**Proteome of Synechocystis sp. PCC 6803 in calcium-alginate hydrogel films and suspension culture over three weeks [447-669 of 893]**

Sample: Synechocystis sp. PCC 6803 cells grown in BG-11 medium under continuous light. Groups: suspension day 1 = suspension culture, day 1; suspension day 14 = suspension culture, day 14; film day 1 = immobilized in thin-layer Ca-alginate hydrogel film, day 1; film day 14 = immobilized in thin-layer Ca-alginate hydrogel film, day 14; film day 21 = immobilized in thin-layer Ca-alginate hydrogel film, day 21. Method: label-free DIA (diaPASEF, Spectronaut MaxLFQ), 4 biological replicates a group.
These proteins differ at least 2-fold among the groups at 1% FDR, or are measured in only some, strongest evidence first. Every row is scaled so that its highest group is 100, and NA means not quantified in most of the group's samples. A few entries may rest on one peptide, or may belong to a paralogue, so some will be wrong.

gene	protein name	suspension day 1	suspension day 14	film day 1	film day 14	film day 21
slr0061	Slr0061 protein	100	25	80	49	51
sll1882	Sll1882 protein	100	28	81	61	50
dnaE-N	DNA polymerase III subunit alpha	100	46	81	54	53
sll0142	Cation or drug efflux system protein	44	42	42	100	85
phaB	Acetoacetyl-CoA reductase	48	63	58	92	100
slr1071	Slr1071 protein	60	39	60	100	83
slr0345	Slr0345 protein	100	34	90	48	42
slr0890	Slr0890 protein	35	100	42	80	83
menD	2-succinyl-5-enolpyruvyl-6-hydroxy-3-cyclohexene-1-carboxylate synthase	100	39	64	47	46
slr0609	47 kD protein	100	59	79	46	46
slr1590	Slr1590 protein	51	78	50	89	100
slr2015	Slr2015 protein	100	42	86	80	71
fecD	Iron(III) dicitrate transport system permease protein FecD	100	NA	51	11	19
slr1951	Slr1951 protein	46	91	47	99	100
ffh	Signal recognition particle protein	100	65	87	49	59
slr0607	Slr0607 protein	30	100	38	84	78
nrdR	Transcriptional repressor NrdR	40	79	61	94	100
slr1084	Slr1084 protein	35	64	35	98	100
slr5078	Slr5078 protein	64	41	63	96	100
nrtD	Nitrate transport protein NrtD	100	42	59	41	41
sll8034	2-nitropropane dioxygenase	36	84	60	100	91
comEc	ComE	86	32	100	39	40
cbiT	Precorrin decarbocylase	44	72	45	100	91
bipA	Large ribosomal subunit assembly factor BipA	100	46	77	91	80
slr1664	Slr1664 protein	40	100	48	70	66
crhR	RNA helicase CrhR	100	94	68	49	53
slr1376	Slr1376 protein	100	42	72	36	35
sll1570	Sll1570 protein	46	49	53	93	100
slr6047	Slr6047 protein	50	70	64	96	100
slr0801	Slr0801 protein	33	54	39	100	79
mrcB	Penicillin-binding protein 1B	100	46	72	51	50
slr1232	Slr1232 protein	32	65	29	71	100
slr1717	Uncharacterized protein slr1717	100	76	85	45	50
sll1163	Sll1163 protein	47	100	28	91	92
petC1	Cytochrome b6-f complex iron-sulfur subunit 1	33	100	44	46	46
phaE	Poly(3-hydroxyalkanoate) polymerase subunit PhaE	46	48	49	100	90
slr0755	Slr0755 protein	100	56	76	42	45
sll0733	Sll0733 protein	37	38	42	100	77
sll1241	Sll1241 protein	91	43	100	45	50
sll1021	Flotillin family inner membrane protein sll1021	50	81	55	97	100
slr1562	Probable glutaredoxin slr1562	22	64	29	64	100
slr5119	Slr5119 protein	31	88	45	100	90
slr0058	Slr0058 protein	60	44	64	84	100
slr0617	Slr0617 protein	48	82	52	91	100
slr6095	site-specific DNA-methyltransferase (adenine-specific)	100	57	83	47	48
fabF	3-oxoacyl-[acyl-carrier-protein] synthase 2	100	63	84	54	49
sll0293	Sll0293 protein	37	77	49	86	100
slr2121	Kynurenine formamidase	42	100	37	40	40
slr2018	Slr2018 protein	51	58	47	95	100
prfC	Peptide chain release factor 3	100	49	75	55	54
sll0209	Long-chain acyl-[acyl-carrier-protein] reductase	100	46	83	48	53
sll1491	Uncharacterized WD repeat-containing protein sll1491	47	47	52	98	100
sll0283	Sll0283 protein	49	88	55	93	100
slr1081	Slr1081 protein	42	72	46	90	100
sll1751	Sll1751 protein	100	30	72	24	32
ureG	Urease accessory protein UreG	100	48	77	46	54
adhA	Aldehyde reductase AdhA	50	98	48	89	100
slr1583	Slr1583 protein	29	100	54	58	61
slr5124	Slr5124 protein	47	100	46	75	92
hemD	uroporphyrinogen-III C-methyltransferase	73	48	67	100	99
pbsA2	Heme oxygenase 2	100	36	60	52	43
sll0829	Uncharacterized methyltransferase sll0829	39	100	51	67	75
sll5076	Sll5076 protein	97	40	100	52	53
slr1906	Slr1906 protein	72	100	67	41	38
slr0872	Slr0872 protein	100	70	97	49	48
plsY	Glycerol-3-phosphate acyltransferase	70	29	58	76	100
sll0676	Sll0676 protein	48	79	58	83	100
gltB	Ferredoxin-dependent glutamate synthase 1	100	59	88	46	50
rpoZ	DNA-directed RNA polymerase subunit omega	100	65	91	49	43
rpsU	Small ribosomal subunit protein bS21	100	70	86	47	52
dfa1	Diflavin flavoprotein A 1	51	47	67	100	93
rfbC	dTDP-6-deoxy-L-mannose-dehydrogenase	48	88	50	98	100
pyk1	Pyruvate kinase 1	47	75	52	100	91
ymxG	Processing protease	100	53	89	54	46
slr1163	Slr1163 protein	100	30	83	37	42
slr1928	Slr1928 protein	43	28	100	31	38
slr0286	Slr0286 protein	38	73	44	97	100
sll1276	ABC transporter	100	55	87	50	46
slr0770	Slr0770 protein	41	100	44	55	53
rfbG	CDP-glucose-4,6-dehydratase	49	96	49	89	100
sll1039	Sll1039 protein	52	84	50	100	94
sll1054	Sll1054 protein	50	72	60	100	89
slr1378	Slr1378 protein	45	100	54	83	89
mutS	DNA mismatch repair protein MutS	100	70	90	50	48
slr1070	Slr1070 protein	51	49	60	100	90
norA	Quinolene resistance protein NorA	47	36	54	95	100
slr2124	Short-chain alcohol dehydrogenase family	49	100	52	88	96
sll1469	Sll1469 protein	42	100	42	87	82
sll8001	Sll8001 protein	50	93	55	100	98
slr5118	Slr5118 protein	37	100	21	46	53
lnt	Apolipoprotein N-acyltransferase	45	100	51	74	80
slr1764	Uncharacterized protein slr1764	26	22	47	93	100
queE	7-carboxy-7-deazaguanine synthase	100	46	66	38	38
sll0451	UPF0039 protein sll0451	43	64	48	87	100
slr0316	Slr0316 protein	33	60	39	78	100
sll0103	Uncharacterized protein sll0103	50	73	62	100	90
sll0242	Sll0242 protein	47	100	53	81	69
slr0992	Putative tRNA (cytidine(34)-2'-O)-methyltransferase	36	100	39	50	59
ddpX	D-alanyl-D-alanine dipeptidase	100	49	89	53	51
cysE	Serine acetyltransferase	100	44	80	73	68
slr0822	Cation-transporting ATPase E1-E2 ATPase	47	83	57	90	100
sll1722	Sll1722 protein	NA	100	18	25	19
sll1835	Sll1835 protein	100	39	100	58	47
sll1080	Sll1080 protein	38	99	60	83	100
rpsN	Small ribosomal subunit protein uS14	100	67	70	42	39
slr2127	Slr2127 protein	34	65	29	90	100
ycf45	Ycf45 protein	100	95	70	48	44
phb	Prohibitin	45	58	45	77	100
phaA	Acetyl-CoA acetyltransferase	49	79	55	100	89
slr0489	Slr0489 protein	36	80	39	62	100
slr1807	Slr1807 protein	100	38	81	46	45
gspD	General secretion pathway protein D	100	42	100	62	62
abfB	Arabinofuranosidase	29	55	35	84	100
slr1203	Slr1203 protein	45	91	65	90	100
sll0843	Sll0843 protein	36	58	40	100	87
gltD	NADH-glutamate synthase small subunit	100	45	78	45	49
slr1543	DNA-damage-inducible protein	34	48	31	62	100
sll0623	Sll0623 protein	85	60	100	58	49
ssr5009	Uncharacterized protein	24	39	34	76	100
ssl2667	NifU protein	100	62	71	49	37
sll2013	Sll2013 protein	100	38	90	43	40
sll0910	Sll0910 protein	100	43	87	59	56
sll0933	Sll0933 protein	100	46	84	69	74
rpsI	Small ribosomal subunit protein uS9	100	66	84	47	55
slr0976	Slr0976 protein	31	91	46	93	100
sll0536	Sll0536 protein	38	39	45	78	100
cbiX	Sirohydrochlorin cobaltochelatase	100	38	53	52	48
rplB	Large ribosomal subunit protein uL2	100	85	71	48	49
rpsQ	Small ribosomal subunit protein uS17	100	58	77	46	40
slr1260	Slr1260 protein	42	100	48	67	52
slr6012	Slr6012 protein	58	49	71	94	100
slr2078	Slr2078 protein	48	62	40	100	87
slr0338	Slr0338 protein	100	89	81	51	50
lgt	Phosphatidylglycerol--prolipoprotein diacylglyceryl transferase	100	36	72	51	58
lysA	Diaminopimelate decarboxylase	100	48	74	59	53
ssr1562	Ssr1562 protein	39	100	49	99	83
cbbS	Ribulose bisphosphate carboxylase small subunit	100	98	100	64	46
mnmG	tRNA uridine 5-carboxymethylaminomethyl modification enzyme MnmG	100	41	78	65	59
phaC	Poly(3-hydroxyalkanoate) polymerase subunit PhaC	48	92	57	100	97
sll1426	Sll1426 protein	15	14	29	100	71
sll1455	Sll1455 protein	100	53	89	54	49
slr1343	Slr1343 protein	100	96	88	53	43
slr0273	Uncharacterized protein slr0273	47	100	50	84	73
slr5054	Slr5054 protein	46	69	55	92	100
rpsE	Small ribosomal subunit protein uS5	100	65	74	49	52
slr1753	Slr1753 protein	50	76	55	95	100
sll0094	histidine kinase	46	53	51	82	100
cofG	7,8-didemethyl-8-hydroxy-5-deazariboflavin synthase	100	47	67	37	37
sll0723	Sll0723 protein	36	31	25	54	100
sll1429	Sll1429 protein	87	44	100	68	72
tsaE	tRNA threonylcarbamoyladenosine biosynthesis protein TsaE	100	81	86	50	48
thiC	Phosphomethylpyrimidine synthase	100	47	72	100	87
sll0496	Sll0496 protein	100	41	74	39	44
ssl8003	Uncharacterized protein	45	86	47	79	100
slr0521	Slr0521 protein	100	17	58	19	38
rpsD	Small ribosomal subunit protein uS4	100	70	70	48	50
slr1276	Slr1276 protein	95	48	100	75	62
murA	UDP-N-acetylglucosamine 1-carboxyvinyltransferase	100	43	64	54	43
slr0789	Slr0789 protein	100	22	97	49	81
merR	Mercuric resistance operon regulatory protein precorrin isomerase	100	55	50	40	38
truB	tRNA pseudouridine synthase B	100	73	83	41	36
sll1681	Sll1681 protein	90	34	100	51	50
ssr7040	Ssr7040 protein	87	47	18	28	100
slr1275	Slr1275 protein	94	46	100	72	75
sll7050	N-acetyltransferase domain-containing protein	32	64	47	78	100
sll1643	5-formyltetrahydrofolate cyclo-ligase	57	100	47	91	100
slr2044	ABC transporter	100	33	98	45	54
slr6097	Type I site-specific deoxyribonuclease	100	63	83	50	53
sll0644	Esterase	48	57	52	72	100
sll6017	Sll6017 protein	51	98	47	85	100
rplM	Large ribosomal subunit protein uL13	100	66	68	38	48
queD	6-carboxy-5,6,7,8-tetrahydropterin synthase	39	49	53	92	100
slr0438	Slr0438 protein	61	34	63	75	100
slr1494	ABC transporter	100	14	38	14	27
ssr2062	Ssr2062 protein	76	23	91	100	79
sll0595	Sll0595 protein	35	43	31	79	100
sll0858	Sll0858 protein	60	41	100	84	78
mraY	Phospho-N-acetylmuramoyl-pentapeptide-transferase	100	25	58	49	46
sll0385	Putative ABC transporter ATP-binding protein sll0385	100	45	56	41	41
sll1773	Putative quercetin 2,3-dioxygenase sll1773	36	84	37	77	100
slr6049	Slr6049 protein	50	89	53	100	100
sll0997	Probable thylakoid lumen protein sll0997	46	52	55	89	100
sll1201	Sll1201 protein	45	100	53	78	76
sll2008	Processing protease	100	42	84	68	64
slr1530	Segregation and condensation protein A	100	35	47	23	25
slr1788	Slr1788 protein	65	38	67	83	100
slr1419	Uncharacterized SufE-like protein slr1419	100	48	98	69	66
slr0582	Slr0582 protein	29	67	43	100	82
ssl0242	Ssl0242 protein	100	42	74	34	38
rplN	Large ribosomal subunit protein uL14	100	74	96	54	49
sll5046	Sulfotransferase	100	37	90	71	89
pyrR	Bifunctional protein PyrR	36	94	55	100	98
slr1127	Slr1127 protein	40	44	48	88	100
ssl1255	UPF0175 protein ssl1255	45	100	46	86	85
sll0230	UPF0045 protein sll0230	32	73	33	91	100
sll0742	Sll0742 protein	50	100	45	63	64
dnaA	Chromosomal replication initiator protein DnaA	100	52	85	51	48
slr2084	Slr2084 protein	46	82	50	76	100
ssl1552	Ssl1552 protein	100	42	63	43	27
sll0376	Sll0376 protein	100	46	95	54	50
sll1340	Sll1340 protein	100	36	56	30	33
nrtB	Nitrate import permease protein NrtB	100	43	64	40	50
sigA	RNA polymerase sigma factor SigA	100	45	76	49	53
ssr0692	Ssr0692 protein	32	46	25	31	100
sll0448	Sll0448 protein	100	57	93	44	46
sll0301	Sll0301 protein	58	47	63	90	100
fecB	Iron(III) dicitrate-binding periplasmic protein	100	56	81	43	47
cas1	CRISPR-associated endonuclease Cas1	81	41	100	90	80
slr1327	Slr1327 protein	25	68	36	66	100
ssl2559	Ferredoxin	64	33	100	75	67
sll0174	Sll0174 protein	48	72	51	83	100
sll1620	Sll1620 protein	41	66	37	100	88
tilS	tRNA(Ile)-lysidine synthase	82	100	69	51	46
slr0487	Slr0487 protein	61	100	62	47	54
slr1440	Slr1440 protein	45	86	60	100	73
leuC	3-isopropylmalate dehydratase large subunit	100	43	91	64	60
sll1763	Sll1763 protein	45	100	39	27	44
bfrA	Bacterial ferritin	37	50	53	100	89
sll0546	Uncharacterized protein sll0546	100	45	83	44	44
hemW	Heme chaperone HemW	100	76	84	48	41
bioU	(S)-8-amino-7-oxononanoate synthase BioU	99	41	100	56	60
sll0867	Sll0867 protein	100	44	98	79	75
ssl1807	Ssl1807 protein	76	42	71	90	100